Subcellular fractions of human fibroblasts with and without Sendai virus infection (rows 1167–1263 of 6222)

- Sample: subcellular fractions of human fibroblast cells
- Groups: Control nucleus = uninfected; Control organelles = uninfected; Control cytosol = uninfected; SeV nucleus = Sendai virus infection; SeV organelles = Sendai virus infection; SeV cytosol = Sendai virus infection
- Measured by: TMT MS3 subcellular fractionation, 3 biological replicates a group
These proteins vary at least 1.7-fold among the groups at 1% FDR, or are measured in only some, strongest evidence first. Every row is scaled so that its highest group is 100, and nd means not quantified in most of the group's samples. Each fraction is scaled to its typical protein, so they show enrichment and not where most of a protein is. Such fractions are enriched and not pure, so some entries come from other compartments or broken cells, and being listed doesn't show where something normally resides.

- PSMB6, Proteasome subunit beta type-6 | Control nucleus = 26, Control organelles = 18, Control cytosol = 92, SeV nucleus = 23, SeV organelles = 16, SeV cytosol = 100
- CRYBG3, Very large A-kinase anchor protein | Control nucleus = 19, Control organelles = 26, Control cytosol = 100, SeV nucleus = 20, SeV organelles = 29, SeV cytosol = 96
- TNPO2, Transportin-2 | Control nucleus = 16, Control organelles = 22, Control cytosol = 95, SeV nucleus = 17, SeV organelles = 27, SeV cytosol = 100
- ANKRD44, Serine/threonine-protein phosphatase 6 regulatory ankyrin repeat subunit B | Control nucleus = 14, Control organelles = 21, Control cytosol = 99, SeV nucleus = 13, SeV organelles = 28, SeV cytosol = 100
- PPIG, Peptidyl-prolyl cis-trans isomerase G | Control nucleus = 78, Control organelles = 18, Control cytosol = 17, SeV nucleus = 100, SeV organelles = 17, SeV cytosol = 14
- FBXO42, F-box only protein 42 | Control nucleus = 14, Control organelles = 20, Control cytosol = 100, SeV nucleus = 12, SeV organelles = 20, SeV cytosol = 83
- PPP4R2, Serine/threonine-protein phosphatase 4 regulatory subunit 2 | Control nucleus = 100, Control organelles = 15, Control cytosol = 83, SeV nucleus = 92, SeV organelles = 15, SeV cytosol = 97
- EPB41L2, Band 4.1-like protein 2 | Control nucleus = 61, Control organelles = 96, Control cytosol = 20, SeV nucleus = 57, SeV organelles = 100, SeV cytosol = 21
- SNIP1, Smad nuclear-interacting protein 1 | Control nucleus = 100, Control organelles = 16, Control cytosol = 13, SeV nucleus = 88, SeV organelles = 13, SeV cytosol = 11
- KLF4, Krueppel-like factor 4 | Control nucleus = 28, Control organelles = 8, Control cytosol = 7, SeV nucleus = 100, SeV organelles = 9, SeV cytosol = 8
- SF3A1, Splicing factor 3A subunit 1 | Control nucleus = 87, Control organelles = 19, Control cytosol = 22, SeV nucleus = 100, SeV organelles = 17, SeV cytosol = 20
- KARS1, Lysine--tRNA ligase | Control nucleus = 18, Control organelles = 30, Control cytosol = 100, SeV nucleus = 18, SeV organelles = 27, SeV cytosol = 100
- SRA1, Steroid receptor RNA activator 1 | Control nucleus = 14, Control organelles = 14, Control cytosol = 100, SeV nucleus = 15, SeV organelles = 18, SeV cytosol = 97
- FAS, Tumor necrosis factor receptor superfamily member 6 | Control nucleus = 57, Control organelles = 93, Control cytosol = 11, SeV nucleus = 58, SeV organelles = 100, SeV cytosol = 12
- IPO4, Importin-4 | Control nucleus = 16, Control organelles = 23, Control cytosol = 90, SeV nucleus = 18, SeV organelles = 25, SeV cytosol = 100
- NOL10, Nucleolar protein 10 | Control nucleus = 92, Control organelles = 24, Control cytosol = 16, SeV nucleus = 100, SeV organelles = 17, SeV cytosol = 15
- TFRC, Transferrin receptor protein 1 | Control nucleus = 37, Control organelles = 93, Control cytosol = 19, SeV nucleus = 38, SeV organelles = 100, SeV cytosol = 21
- PSMF1, Proteasome inhibitor PI31 subunit | Control nucleus = 14, Control organelles = 24, Control cytosol = 100, SeV nucleus = 14, SeV organelles = 25, SeV cytosol = 93
- DCTN1, Dynactin subunit 1 | Control nucleus = 21, Control organelles = 32, Control cytosol = 100, SeV nucleus = 21, SeV organelles = 35, SeV cytosol = 95
- VDAC1, Non-selective voltage-gated ion channel VDAC1 | Control nucleus = 74, Control organelles = 100, Control cytosol = 12, SeV nucleus = 63, SeV organelles = 100, SeV cytosol = 11
- TRMT1, tRNA (guanine(26)-N(2))-dimethyltransferase | Control nucleus = 66, Control organelles = 18, Control cytosol = 84, SeV nucleus = 60, SeV organelles = 17, SeV cytosol = 100
- VDAC2, Non-selective voltage-gated ion channel VDAC2 | Control nucleus = 68, Control organelles = 94, Control cytosol = 19, SeV nucleus = 68, SeV organelles = 100, SeV cytosol = 20
- SCP2, Sterol carrier protein 2 | Control nucleus = 70, Control organelles = 100, Control cytosol = 20, SeV nucleus = 67, SeV organelles = 100, SeV cytosol = 19
- PSMA7, Proteasome subunit alpha type-7 | Control nucleus = 32, Control organelles = 20, Control cytosol = 100, SeV nucleus = 30, SeV organelles = 19, SeV cytosol = 97
- FTSJ3, pre-rRNA 2'-O-ribose RNA methyltransferase FTSJ3 | Control nucleus = 100, Control organelles = 24, Control cytosol = 18, SeV nucleus = 97, SeV organelles = 20, SeV cytosol = 16
- RBM25, RNA-binding protein 25 | Control nucleus = 100, Control organelles = 22, Control cytosol = 21, SeV nucleus = 98, SeV organelles = 18, SeV cytosol = 17
- MSTO1, Protein misato homolog 1 | Control nucleus = 18, Control organelles = 27, Control cytosol = 100, SeV nucleus = 16, SeV organelles = 29, SeV cytosol = 100
- SLC17A5, Sialin | Control nucleus = 30, Control organelles = 100, Control cytosol = 14, SeV nucleus = 25, SeV organelles = 93, SeV cytosol = 12
- AFF4, AF4/FMR2 family member 4 | Control nucleus = 100, Control organelles = 28, Control cytosol = 19, SeV nucleus = 82, SeV organelles = 23, SeV cytosol = 17
- FN1, Fibronectin | Control nucleus = 96, Control organelles = 55, Control cytosol = 18, SeV nucleus = 100, SeV organelles = 48, SeV cytosol = 16
- CTNNB1, Catenin beta-1 | Control nucleus = 80, Control organelles = 98, Control cytosol = 18, SeV nucleus = 76, SeV organelles = 100, SeV cytosol = 18
- DDX18, ATP-dependent RNA helicase DDX18 | Control nucleus = 100, Control organelles = 21, Control cytosol = 18, SeV nucleus = 100, SeV organelles = 18, SeV cytosol = 17
- GNL1, Guanine nucleotide-binding protein-like 1 | Control nucleus = 17, Control organelles = 21, Control cytosol = 100, SeV nucleus = 18, SeV organelles = 26, SeV cytosol = 97
- ARL2BP, ADP-ribosylation factor-like protein 2-binding protein | Control nucleus = 11, Control organelles = 16, Control cytosol = 100, SeV nucleus = 11, SeV organelles = 16, SeV cytosol = 88
- RSF1, Remodeling and spacing factor 1 | Control nucleus = 100, Control organelles = 17, Control cytosol = 22, SeV nucleus = 89, SeV organelles = 15, SeV cytosol = 20
- UBE2N, Ubiquitin-conjugating enzyme E2 N | Control nucleus = 18, Control organelles = 27, Control cytosol = 97, SeV nucleus = 16, SeV organelles = 29, SeV cytosol = 100
- CCDC47, PAT complex subunit CCDC47 | Control nucleus = 84, Control organelles = 100, Control cytosol = 18, SeV nucleus = 84, SeV organelles = 99, SeV cytosol = 14
- ITM2C, Integral membrane protein 2C | Control nucleus = 43, Control organelles = 99, Control cytosol = 15, SeV nucleus = 43, SeV organelles = 100, SeV cytosol = 15
- TMED4, Transmembrane emp24 domain-containing protein 4 | Control nucleus = 44, Control organelles = 100, Control cytosol = 18, SeV nucleus = 44, SeV organelles = 97, SeV cytosol = 17
- COPS6, COP9 signalosome complex subunit 6 | Control nucleus = 30, Control organelles = 19, Control cytosol = 94, SeV nucleus = 33, SeV organelles = 18, SeV cytosol = 100
- PAFAH1B2, Platelet-activating factor acetylhydrolase IB subunit alpha2 | Control nucleus = 9, Control organelles = 7, Control cytosol = 100, SeV nucleus = 9, SeV organelles = 9, SeV cytosol = 92
- SMARCE1, SWI/SNF-related matrix-associated actin-dependent regulator of chromatin subfamily E member 1 | Control nucleus = 100, Control organelles = 16, Control cytosol = 18, SeV nucleus = 94, SeV organelles = 14, SeV cytosol = 15
- UQCRB, Cytochrome b-c1 complex subunit 7 | Control nucleus = 73, Control organelles = 100, Control cytosol = 17, SeV nucleus = 73, SeV organelles = 88, SeV cytosol = 16
- CHAMP1, Chromosome alignment-maintaining phosphoprotein 1 | Control nucleus = 89, Control organelles = 17, Control cytosol = 17, SeV nucleus = 100, SeV organelles = 15, SeV cytosol = 15
- NSA2, Ribosome biogenesis protein NSA2 homolog | Control nucleus = 85, Control organelles = 21, Control cytosol = 12, SeV nucleus = 100, SeV organelles = 14, SeV cytosol = 11
- NIBAN2, Protein Niban 2 | Control nucleus = 22, Control organelles = 37, Control cytosol = 100, SeV nucleus = 22, SeV organelles = 39, SeV cytosol = 100
- CDC73, Parafibromin | Control nucleus = 100, Control organelles = 19, Control cytosol = 28, SeV nucleus = 96, SeV organelles = 18, SeV cytosol = 25
- ARL6IP1, ADP-ribosylation factor-like protein 6-interacting protein 1 | Control nucleus = 65, Control organelles = 100, Control cytosol = 15, SeV nucleus = 68, SeV organelles = 92, SeV cytosol = 14
- ARIH1, E3 ubiquitin-protein ligase ARIH1 | Control nucleus = 33, Control organelles = 18, Control cytosol = 100, SeV nucleus = 32, SeV organelles = 20, SeV cytosol = 100
- SRSF10, Serine/arginine-rich splicing factor 10 | Control nucleus = 100, Control organelles = 28, Control cytosol = 14, SeV nucleus = 90, SeV organelles = 21, SeV cytosol = 12
- PARP1, Poly [ADP-ribose] polymerase 1 | Control nucleus = 99, Control organelles = 18, Control cytosol = 15, SeV nucleus = 100, SeV organelles = 17, SeV cytosol = 13
- NUDT4, Diphosphoinositol polyphosphate phosphohydrolase 2 | Control nucleus = 13, Control organelles = 23, Control cytosol = 100, SeV nucleus = 14, SeV organelles = 18, SeV cytosol = 94
- ARPIN, Arpin | Control nucleus = 17, Control organelles = 18, Control cytosol = 100, SeV nucleus = 17, SeV organelles = 22, SeV cytosol = 99
- RUFY1, RUN and FYVE domain-containing protein 1 | Control nucleus = 21, Control organelles = 45, Control cytosol = 100, SeV nucleus = 18, SeV organelles = 49, SeV cytosol = 95
- MCM5, DNA replication licensing factor MCM5 | Control nucleus = 100, Control organelles = 23, Control cytosol = 80, SeV nucleus = 91, SeV organelles = 21, SeV cytosol = 85
- TBC1D15, TBC1 domain family member 15 | Control nucleus = 17, Control organelles = 26, Control cytosol = 100, SeV nucleus = 19, SeV organelles = 26, SeV cytosol = 90
- AKT1, RAC-alpha serine/threonine-protein kinase | Control nucleus = 14, Control organelles = 23, Control cytosol = 86, SeV nucleus = 15, SeV organelles = 24, SeV cytosol = 100
- RIOK2, Serine/threonine-protein kinase RIO2 | Control nucleus = 14, Control organelles = 35, Control cytosol = 97, SeV nucleus = 14, SeV organelles = 27, SeV cytosol = 100
- METTL1, tRNA (guanine-N(7)-)-methyltransferase | Control nucleus = 51, Control organelles = 17, Control cytosol = 93, SeV nucleus = 44, SeV organelles = 17, SeV cytosol = 100
- ITGA2, Integrin alpha-2 | Control nucleus = 56, Control organelles = 88, Control cytosol = 15, SeV nucleus = 58, SeV organelles = 100, SeV cytosol = 15
- CERT1, Ceramide transfer protein | Control nucleus = 17, Control organelles = 22, Control cytosol = 91, SeV nucleus = 20, SeV organelles = 29, SeV cytosol = 100
- ACOX1, Peroxisomal acyl-coenzyme A oxidase 1 | Control nucleus = 74, Control organelles = 100, Control cytosol = 20, SeV nucleus = 76, SeV organelles = 89, SeV cytosol = 21
- WIZ, Protein Wiz | Control nucleus = 100, Control organelles = 16, Control cytosol = 18, SeV nucleus = 95, SeV organelles = 17, SeV cytosol = 17
- CCAR2, Cell cycle and apoptosis regulator protein 2 | Control nucleus = 100, Control organelles = 18, Control cytosol = 48, SeV nucleus = 93, SeV organelles = 16, SeV cytosol = 49
- ACACA, Acetyl-CoA carboxylase 1 | Control nucleus = 19, Control organelles = 32, Control cytosol = 98, SeV nucleus = 17, SeV organelles = 35, SeV cytosol = 100
- SNRNP40, U5 small nuclear ribonucleoprotein 40 kDa protein | Control nucleus = 89, Control organelles = 16, Control cytosol = 18, SeV nucleus = 100, SeV organelles = 14, SeV cytosol = 15
- FGF2, Fibroblast growth factor 2 | Control nucleus = 64, Control organelles = 21, Control cytosol = 14, SeV nucleus = 100, SeV organelles = 23, SeV cytosol = 15
- CREB1, Cyclic AMP-responsive element-binding protein 1 | Control nucleus = 100, Control organelles = 14, Control cytosol = 18, SeV nucleus = 100, SeV organelles = 12, SeV cytosol = 14
- GTF3C4, General transcription factor 3C polypeptide 4 | Control nucleus = 88, Control organelles = 20, Control cytosol = 34, SeV nucleus = 100, SeV organelles = 18, SeV cytosol = 33
- EIF2B3, Translation initiation factor eIF2B subunit gamma | Control nucleus = 19, Control organelles = 45, Control cytosol = 99, SeV nucleus = 18, SeV organelles = 44, SeV cytosol = 100
- PRRX1, Paired mesoderm homeobox protein 1 | Control nucleus = 98, Control organelles = 15, Control cytosol = 22, SeV nucleus = 100, SeV organelles = 14, SeV cytosol = 22
- RAD50, DNA repair protein RAD50 | Control nucleus = 100, Control organelles = 23, Control cytosol = 24, SeV nucleus = 97, SeV organelles = 19, SeV cytosol = 21
- BABAM2, BRISC and BRCA1-A complex member 2 | Control nucleus = 26, Control organelles = 17, Control cytosol = 100, SeV nucleus = 25, SeV organelles = 18, SeV cytosol = 94
- RIMOC1, RAB7A-interacting MON1-CCZ1 complex subunit 1 | Control nucleus = 13, Control organelles = 22, Control cytosol = 100, SeV nucleus = 14, SeV organelles = 26, SeV cytosol = 84
- CDS2, Phosphatidate cytidylyltransferase 2 | Control nucleus = 74, Control organelles = 100, Control cytosol = 13, SeV nucleus = 74, SeV organelles = 92, SeV cytosol = 10
- RAF1, RAF proto-oncogene serine/threonine-protein kinase | Control nucleus = 19, Control organelles = 35, Control cytosol = 94, SeV nucleus = 14, SeV organelles = 32, SeV cytosol = 100
- TMEM115, Transmembrane protein 115 | Control nucleus = 46, Control organelles = 100, Control cytosol = 11, SeV nucleus = 48, SeV organelles = 91, SeV cytosol = 9
- SF3B1, Splicing factor 3B subunit 1 | Control nucleus = 100, Control organelles = 22, Control cytosol = 21, SeV nucleus = 100, SeV organelles = 18, SeV cytosol = 19
- TRMT11, tRNA (guanine(10)-N(2))-methyltransferase TRMT11 | Control nucleus = 14, Control organelles = 16, Control cytosol = 78, SeV nucleus = 15, SeV organelles = 17, SeV cytosol = 100
- ARHGAP18, Rho GTPase-activating protein 18 | Control nucleus = 20, Control organelles = 41, Control cytosol = 100, SeV nucleus = 17, SeV organelles = 41, SeV cytosol = 99
- NUDCD3, NudC domain-containing protein 3 | Control nucleus = 18, Control organelles = 21, Control cytosol = 99, SeV nucleus = 17, SeV organelles = 19, SeV cytosol = 100
- GNB2, Guanine nucleotide-binding protein G(I)/G(S)/G(T) subunit beta-2 | Control nucleus = 40, Control organelles = 100, Control cytosol = 17, SeV nucleus = 37, SeV organelles = 98, SeV cytosol = 17
- SNRNP200, U5 small nuclear ribonucleoprotein 200 kDa helicase | Control nucleus = 100, Control organelles = 22, Control cytosol = 24, SeV nucleus = 99, SeV organelles = 19, SeV cytosol = 24
- ZC3H14, Zinc finger CCCH domain-containing protein 14 | Control nucleus = 100, Control organelles = 21, Control cytosol = 18, SeV nucleus = 89, SeV organelles = 16, SeV cytosol = 15
- ADAR, Double-stranded RNA-specific adenosine deaminase | Control nucleus = 95, Control organelles = 29, Control cytosol = 20, SeV nucleus = 100, SeV organelles = 25, SeV cytosol = 18
- AGPS, Alkyldihydroxyacetonephosphate synthase, peroxisomal | Control nucleus = 77, Control organelles = 100, Control cytosol = 22, SeV nucleus = 76, SeV organelles = 97, SeV cytosol = 21
- PRPF8, Pre-mRNA-processing-splicing factor 8 | Control nucleus = 100, Control organelles = 22, Control cytosol = 25, SeV nucleus = 100, SeV organelles = 20, SeV cytosol = 23
- ZZEF1, Zinc finger ZZ-type and EF-hand domain-containing protein 1 | Control nucleus = 18, Control organelles = 30, Control cytosol = 96, SeV nucleus = 19, SeV organelles = 29, SeV cytosol = 100
- DARS1, Aspartate--tRNA ligase, cytoplasmic | Control nucleus = 18, Control organelles = 30, Control cytosol = 100, SeV nucleus = 19, SeV organelles = 28, SeV cytosol = 96
- LMNB2, Lamin-B2 | Control nucleus = 100, Control organelles = 19, Control cytosol = 23, SeV nucleus = 98, SeV organelles = 19, SeV cytosol = 19
- SDC4, Syndecan-4 | Control nucleus = 28, Control organelles = 43, Control cytosol = 9, SeV nucleus = 49, SeV organelles = 100, SeV cytosol = 13
- SSR3, Translocon-associated protein subunit gamma | Control nucleus = 85, Control organelles = 100, Control cytosol = 10, SeV nucleus = 78, SeV organelles = 92, SeV cytosol = 9
- UHRF1, E3 ubiquitin-protein ligase UHRF1 | Control nucleus = 100, Control organelles = 18, Control cytosol = 18, SeV nucleus = 100, SeV organelles = 15, SeV cytosol = 17
- ENOSF1, Mitochondrial enolase superfamily member 1 | Control nucleus = 11, Control organelles = 18, Control cytosol = 100, SeV nucleus = 12, SeV organelles = 17, SeV cytosol = 98
- KIF4A, Chromosome-associated kinesin KIF4A | Control nucleus = 100, Control organelles = 27, Control cytosol = 21, SeV nucleus = 99, SeV organelles = 22, SeV cytosol = 17
- EPHA2, Ephrin type-A receptor 2 | Control nucleus = 61, Control organelles = 100, Control cytosol = 21, SeV nucleus = 61, SeV organelles = 95, SeV cytosol = 19
- YLPM1, YLP motif-containing protein 1 | Control nucleus = 94, Control organelles = 26, Control cytosol = 21, SeV nucleus = 100, SeV organelles = 22, SeV cytosol = 19